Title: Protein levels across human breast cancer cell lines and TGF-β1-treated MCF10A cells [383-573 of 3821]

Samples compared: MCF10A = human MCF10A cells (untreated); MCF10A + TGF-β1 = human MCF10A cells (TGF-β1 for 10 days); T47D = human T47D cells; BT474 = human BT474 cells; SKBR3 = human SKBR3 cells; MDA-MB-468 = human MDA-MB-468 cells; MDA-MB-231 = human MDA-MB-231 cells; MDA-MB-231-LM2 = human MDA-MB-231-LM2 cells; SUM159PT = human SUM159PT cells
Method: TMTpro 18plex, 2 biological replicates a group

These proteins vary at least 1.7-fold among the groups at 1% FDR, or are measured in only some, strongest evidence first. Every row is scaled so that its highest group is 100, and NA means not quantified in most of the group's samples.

gene_name,name,MCF10A,MCF10A + TGF-β1,T47D,BT474,SKBR3,MDA-MB-468,MDA-MB-231,MDA-MB-231-LM2,SUM159PT
NIPSNAP1,Protein NipSnap homolog 1,31,33,62,100,34,48,19,21,34
RPS6KB1,Ribosomal protein S6 kinase beta-1,25,20,27,100,15,23,22,24,26
CD9,CD9 antigen,69,19,37,100,84,97,40,99,17
COASY,Bifunctional coenzyme A synthase,27,26,100,25,32,18,31,25,31
RDX,Radixin,86,100,74,18,83,77,69,65,56
RAP1GAP,Rap1 GTPase-activating protein 1,18,19,18,100,59,40,19,20,25
ANXA6,Annexin A6,23,33,97,75,100,21,76,88,59
GLYATL2,Glycine N-acyltransferase-like protein 2,20,20,16,15,100,57,15,17,18
MYEF2,Myelin expression factor 2,25,26,100,94,22,22,47,74,22
KRT7,"Keratin, type II cytoskeletal 7",39,42,25,46,100,66,19,27,29
MVP,Major vault protein,59,95,20,31,30,43,30,44,100
CCN1,CCN family member 1,18,42,15,16,20,38,100,80,26
VARS2,"Valine--tRNA ligase, mitochondrial",50,29,38,38,100,40,19,19,39
BCAR3,Breast cancer anti-estrogen resistance protein 3,23,27,22,21,20,24,45,100,27
PSMB8,Proteasome subunit beta type-8,46,43,37,10,33,71,43,39,100
CD36,Platelet glycoprotein 4,17,17,100,14,19,20,18,18,19
GNA13,Guanine nucleotide-binding protein subunit alpha-13,36,37,18,100,60,29,48,47,46
RB1,Retinoblastoma-associated protein,51,41,51,39,40,19,100,75,47
NNT,"NAD(P) transhydrogenase, mitochondrial",44,49,67,59,19,39,44,51,100
DHRS3,Short-chain dehydrogenase/reductase 3,66,44,24,21,100,75,23,24,25
SLC27A6,Long-chain fatty acid transport protein 6,76,100,18,31,25,30,22,25,23
ERAP2,Endoplasmic reticulum aminopeptidase 2,17,18,21,18,16,20,18,20,100
MYH14,Myosin-14,24,31,51,62,100,86,21,27,27
ECI2,Enoyl-CoA delta isomerase 2,27,27,33,100,25,19,30,25,29
PYCR1,"Pyrroline-5-carboxylate reductase 1, mitochondrial",20,30,77,100,62,31,29,29,46
NEBL,Nebulette,35,58,61,61,100,27,15,18,19
LRATD2,Protein LRATD2,29,17,38,100,33,33,21,17,18
TP53,Cellular tumor antigen p53,22,21,47,32,32,100,94,67,27
UNC13D,Protein unc-13 homolog D,21,24,39,26,100,35,66,77,24
STXBP5,Syntaxin-binding protein 5,57,100,20,25,43,29,19,22,86
MISP,Mitotic interactor and substrate of PLK1,50,38,32,41,100,18,20,29,18
SOD2,"Superoxide dismutase [Mn], mitochondrial",28,74,15,20,25,25,24,26,100
TMCO1,Calcium load-activated calcium channel,87,100,66,19,93,66,89,99,60
SH3BGRL,Adapter SH3BGRL,59,97,100,72,25,21,38,89,92
MTARC2,Mitochondrial amidoxime reducing component 2,62,49,95,100,19,78,36,37,42
PTGES,Prostaglandin E synthase,100,43,37,21,24,24,19,31,18
RAB27A,Ras-related protein Rab-27A,34,47,25,17,27,24,49,48,100
PON2,Serum paraoxonase/arylesterase 2,79,100,45,52,80,36,19,23,61
CAMSAP3,Calmodulin-regulated spectrin-associated protein 3,56,39,92,100,94,93,22,26,23
ALDH6A1,"Methylmalonate-semialdehyde/malonate-semialdehyde dehydrogenase [acylating], mitochondrial",21,23,100,90,38,27,24,25,33
STOML2,"Stomatin-like protein 2, mitochondrial",30,28,25,100,24,19,29,29,29
NEXN,Nexilin,33,68,17,22,20,35,75,100,57
EPHX1,Epoxide hydrolase 1,42,31,45,41,62,69,19,28,100
ZNF806,Zinc finger protein 806,55,74,44,100,14,36,46,42,74
FLNB,Filamin-B,60,100,25,21,36,21,37,53,31
MAPRE2,Microtubule-associated protein RP/EB family member 2,25,27,16,23,22,15,44,36,100
SIX2,Homeobox protein SIX2,22,22,29,38,20,46,100,71,51
PALLD,Palladin,32,100,22,21,20,26,33,32,50
GNB4,Guanine nucleotide-binding protein subunit beta-4,44,65,71,10,35,57,72,84,100
ATP11C,Phospholipid-transporting ATPase IG,94,100,60,34,21,20,70,63,75
KCNN4,Intermediate conductance calcium-activated potassium channel protein 4,81,40,16,31,81,100,34,37,31
LMO7,LIM domain only protein 7,39,40,24,21,28,62,100,95,44
PLA2G4A,Cytosolic phospholipase A2,100,44,20,26,23,21,42,53,53
GNAS,Guanine nucleotide-binding protein G(s) subunit alpha isoforms XLas,20,25,26,38,100,22,45,41,33
YBX2,Y-box-binding protein 2,24,23,100,31,45,36,17,18,21
LAMC1,Laminin subunit gamma-1,35,73,25,21,23,27,34,50,100
ISG15,Ubiquitin-like protein ISG15,27,45,30,21,33,55,74,100,71
ST3GAL4,"CMP-N-acetylneuraminate-beta-galactosamide-alpha-2,3-sialyltransferase 4",27,22,36,39,100,52,18,20,22
IDH1,Isocitrate dehydrogenase [NADP] cytoplasmic,65,59,23,100,60,80,25,22,40
SLC2A6,"Solute carrier family 2, facilitated glucose transporter member 6",23,85,47,18,33,17,30,43,100
AKR1C3,Aldo-keto reductase family 1 member C3,37,48,18,19,22,24,26,35,100
PRKCD,Protein kinase C delta type,21,22,23,20,100,25,25,25,25
RAB3C,Ras-related protein Rab-3C,41,36,49,100,61,56,19,23,27
PIP4K2A,Phosphatidylinositol 5-phosphate 4-kinase type-2 alpha,27,32,32,100,20,22,41,38,33
TOR1B,Torsin-1B,20,22,100,36,29,26,27,34,27
GGCT,Gamma-glutamylcyclotransferase,24,22,64,100,83,48,31,28,22
SDC1,Syndecan-1,100,26,16,19,82,40,19,16,28
UPF3B,Regulator of nonsense transcripts 3B,27,26,24,20,24,100,36,33,26
JUP,Junction plakoglobin,100,61,78,92,58,60,21,26,54
GUK1,Guanylate kinase,66,58,27,43,100,23,21,22,31
CYB561A3,Lysosomal membrane ascorbate-dependent ferrireductase CYB561A3,19,25,27,18,18,18,27,27,100
AGR3,Anterior gradient protein 3,41,51,93,100,23,20,18,22,34
PTGR2,Prostaglandin reductase 2,24,21,100,74,23,43,35,35,27
PXK,PX domain-containing protein kinase-like protein,39,43,32,20,29,25,37,53,100
ENPP1,Ectonucleotide pyrophosphatase/phosphodiesterase family member 1,23,24,24,42,25,20,100,32,31
LMCD1,LIM and cysteine-rich domains protein 1,15,100,70,40,25,18,23,22,24
ITGB1,Integrin beta-1,77,81,32,30,23,26,83,100,97
ECHDC1,Ethylmalonyl-CoA decarboxylase,100,91,23,24,29,89,93,78,85
MICALL1,MICAL-like protein 1,100,81,32,20,36,50,32,37,56
UGDH,UDP-glucose 6-dehydrogenase,24,76,22,63,34,21,35,27,100
RAB20,Ras-related protein Rab-20,20,17,38,30,100,51,23,27,17
ANXA1,Annexin A1,81,82,23,25,26,60,75,100,66
THBS1,Thrombospondin-1,33,100,27,21,23,34,55,32,59
HMOX2,Heme oxygenase 2,99,96,90,100,90,21,77,73,72
CPNE3,Copine-3,36,29,33,43,100,21,24,24,27
GBE1,"1,4-alpha-glucan-branching enzyme",44,47,25,22,30,29,59,73,100
OAT,"Ornithine aminotransferase, mitochondrial",82,92,53,21,100,75,47,59,62
CLCA2,Calcium-activated chloride channel regulator 2,100,51,26,48,21,22,17,21,28
MYO1B,Unconventional myosin-Ib,95,100,26,66,23,66,36,32,100
SEPTIN6,Septin-6,15,54,61,39,41,100,29,18,30
AFDN,Afadin,64,58,20,59,100,70,65,44,40
SLC25A21,Mitochondrial 2-oxodicarboxylate carrier,39,35,37,100,17,56,30,35,25
MYO1D,Unconventional myosin-Id,58,47,100,85,47,68,22,26,25
CTNNA1,Catenin alpha-1,83,64,91,100,46,21,42,43,66
PXDN,Peroxidasin homolog,44,100,36,41,61,42,58,47,19
GPT2,Alanine aminotransferase 2,55,37,24,25,46,100,33,30,21
ASPH,Aspartyl/asparaginyl beta-hydroxylase,47,60,21,42,26,43,38,32,100
FAM20C,Extracellular serine/threonine protein kinase FAM20C,46,100,41,37,17,43,29,65,67
INPP4B,Inositol polyphosphate 4-phosphatase type II,29,52,50,100,21,28,30,29,26
RAB3D,Ras-related protein Rab-3D,38,37,45,100,56,60,8,11,19
ALDH1B1,"Aldehyde dehydrogenase X, mitochondrial",100,84,22,26,41,35,41,38,29
NUDT16L1,Tudor-interacting repair regulator protein,44,39,43,100,35,20,37,36,35
CLMN,Calmin,53,21,74,100,95,42,31,32,20
PRKACB,cAMP-dependent protein kinase catalytic subunit beta,20,46,24,54,22,100,36,41,75
CD109,CD109 antigen,100,78,24,23,24,82,27,27,65
NLRP2,"NACHT, LRR and PYD domains-containing protein 2",25,24,91,92,35,100,34,31,25
GALM,Galactose mutarotase,17,19,100,13,89,57,52,41,20
RTKN,Rhotekin,77,64,57,21,100,58,40,30,32
FDFT1,Squalene synthase,100,94,60,82,26,78,24,26,33
AGPS,"Alkyldihydroxyacetonephosphate synthase, peroxisomal",89,100,23,53,24,77,79,84,83
MYO5C,Unconventional myosin-Vc,37,25,100,88,55,36,34,30,22
TUSC3,Dolichyl-diphosphooligosaccharide--protein glycosyltransferase subunit TUSC3,70,63,33,18,57,31,49,43,100
UBE2S,Ubiquitin-conjugating enzyme E2 S,35,23,29,23,36,73,100,74,27
TFAP2D,Transcription factor AP-2-delta,30,17,55,70,100,54,17,20,18
FOCAD,Focadhesin,73,77,71,53,100,67,23,23,28
WWC3,Protein WWC3,21,23,100,36,20,38,23,22,25
OXSR1,Serine/threonine-protein kinase OSR1,42,40,41,21,100,25,54,56,40
ERLIN2,Erlin-2,37,36,100,33,20,36,32,31,43
NUP210,Nuclear pore membrane glycoprotein 210,40,23,100,74,88,50,28,45,24
CBS,Cystathionine beta-synthase,25,23,29,42,24,100,20,25,41
UGP2,UTP--glucose-1-phosphate uridylyltransferase,33,100,21,27,43,27,30,25,26
GCLM,Glutamate--cysteine ligase regulatory subunit,38,55,26,22,42,100,59,69,95
PCTP,Phosphatidylcholine transfer protein,32,35,33,100,19,25,25,20,30
ECH1,"Delta(3,5)-Delta(2,4)-dienoyl-CoA isomerase, mitochondrial",36,31,52,100,38,57,21,21,35
TJP3,Tight junction protein ZO-3,31,28,100,97,86,92,23,28,27
LZTS2,Leucine zipper putative tumor suppressor 2,29,29,33,100,18,30,29,25,49
TNFAIP2,Tumor necrosis factor alpha-induced protein 2,53,54,34,21,30,33,33,50,100
RAB22A,Ras-related protein Rab-22A,23,31,25,100,45,15,26,29,22
DYNC2H1,Cytoplasmic dynein 2 heavy chain 1,41,36,100,21,50,27,41,44,71
ITGA3,Integrin alpha-3,72,64,26,34,24,28,79,100,94
NDRG3,Protein NDRG3,48,56,56,21,100,31,39,36,51
APOBEC3C,DNA dC->dU-editing enzyme APOBEC-3C,100,72,21,22,23,42,56,74,86
ERLIN1,Erlin-1,46,52,99,19,23,48,78,73,100
LPCAT2,Lysophosphatidylcholine acyltransferase 2,61,70,21,22,46,100,28,45,59
RNF170,E3 ubiquitin-protein ligase RNF170,42,58,100,19,26,30,38,39,41
ACACA,Acetyl-CoA carboxylase 1,46,37,45,100,22,24,25,25,32
TMX4,Thioredoxin-related transmembrane protein 4,100,68,49,32,20,51,44,46,90
SLC16A7,Monocarboxylate transporter 2,80,48,23,24,26,26,69,91,100
EPN3,Epsin-3,20,23,42,100,29,29,21,22,24
TOP2A,DNA topoisomerase 2-alpha,30,23,51,32,100,42,75,89,32
OPTN,Optineurin,41,100,41,22,24,33,48,69,86
ALOX15B,Polyunsaturated fatty acid lipoxygenase ALOX15B,55,44,26,100,44,30,23,20,25
LIMCH1,LIM and calponin homology domains-containing protein 1,32,24,15,27,39,50,51,45,100
AMPD2,AMP deaminase 2,57,83,49,21,73,56,60,62,100
MCCC2,"Methylcrotonoyl-CoA carboxylase beta chain, mitochondrial",32,23,53,100,49,29,24,22,36
COBL,Protein cordon-bleu,41,44,61,100,64,19,25,27,20
PLEKHF2,Pleckstrin homology domain-containing family F member 2,22,25,53,100,26,35,25,31,36
CHID1,Chitinase domain-containing protein 1,41,30,45,21,100,42,43,39,52
BPHL,Serine hydrolase BPHL,33,40,53,100,25,47,22,25,40
RPL22L1,Ribosomal protein eL22-like,78,100,35,21,25,27,79,65,63
SMG8,Nonsense-mediated mRNA decay factor SMG8,33,37,46,100,28,21,42,44,37
KIF2C,Kinesin-like protein KIF2C,31,26,33,29,41,85,100,59,23
CKB,Creatine kinase B-type,21,21,29,27,99,97,100,40,21
AHR,Aryl hydrocarbon receptor,39,22,21,24,40,76,47,32,100
PPIC,Peptidyl-prolyl cis-trans isomerase C,45,100,50,36,25,60,20,24,46
VPS26C,Vacuolar protein sorting-associated protein 26C,65,100,80,22,29,24,37,48,76
FN3K,Fructosamine-3-kinase,21,22,67,100,13,32,17,31,26
CPPED1,Serine/threonine-protein phosphatase CPPED1,40,67,100,28,88,20,48,43,29
ASRGL1,Isoaspartyl peptidase/L-asparaginase,24,24,49,24,100,79,26,30,23
TMED4,Transmembrane emp24 domain-containing protein 4,26,24,100,42,65,29,31,23,29
ANP32E,Acidic leucine-rich nuclear phosphoprotein 32 family member E,82,64,52,23,33,73,100,90,78
PXN,Paxillin,70,100,37,27,22,26,61,54,51
AK4,"Adenylate kinase 4, mitochondrial",91,60,53,58,23,100,46,44,27
TCEA3,Transcription elongation factor A protein 3,17,19,100,28,22,51,70,47,17
MARCKSL1,MARCKS-related protein,12,18,50,83,39,100,40,28,23
FARP1,"FERM, ARHGEF and pleckstrin domain-containing protein 1",45,46,42,100,44,59,39,46,21
SRCIN1,SRC kinase signaling inhibitor 1,18,20,17,100,18,24,18,20,20
ME1,NADP-dependent malic enzyme,48,51,22,44,62,69,33,34,100
SEMA7A,Semaphorin-7A,18,27,20,19,30,27,100,89,19
MAGEC2,Melanoma-associated antigen C2,17,18,19,19,22,20,16,20,100
PDLIM5,PDZ and LIM domain protein 5,63,96,23,35,70,53,100,79,55
FAM83A,Protein FAM83A,60,100,26,25,24,22,23,22,20
SCPEP1,Retinoid-inducible serine carboxypeptidase,49,63,37,22,29,57,34,33,100
ZNF185,Zinc finger protein 185,32,58,40,31,30,93,75,100,24
IQGAP2,Ras GTPase-activating-like protein IQGAP2,27,100,20,64,27,20,24,22,33
TRIM16,Tripartite motif-containing protein 16,57,54,23,28,57,69,31,42,100
TEAD4,Transcriptional enhancer factor TEF-3,38,17,43,50,100,41,39,35,31
LDAF1,Lipid droplet assembly factor 1,23,24,100,63,39,61,27,29,24
NUBPL,Iron-sulfur cluster transfer protein NUBPL,55,47,100,91,60,39,21,23,49
PCYOX1L,Prenylcysteine oxidase 1-like,33,22,100,28,33,23,37,27,49
TYMP,Thymidine phosphorylase,40,67,26,24,100,23,23,26,90
CORO1B,Coronin-1B,24,29,90,100,56,78,32,32,29
MPPE1,Metallophosphoesterase 1,28,41,47,100,20,76,16,22,51
FAM107B,Protein FAM107B,33,17,34,31,18,22,100,65,26
SLC7A5,Large neutral amino acids transporter small subunit 1,100,36,71,22,50,27,50,39,38
ERMP1,Endoplasmic reticulum metallopeptidase 1,40,32,55,29,100,54,23,24,44
STARD3,StAR-related lipid transfer protein 3,17,21,24,100,43,21,20,25,22
TKFC,Triokinase/FMN cyclase,29,26,100,55,51,33,24,24,31
LLGL2,LLGL scribble cell polarity complex component 2,31,29,64,85,100,58,25,28,31
ZYX,Zyxin,61,100,24,37,41,27,44,47,78
HARS2,"Histidine--tRNA ligase, mitochondrial",61,75,100,77,64,69,25,25,35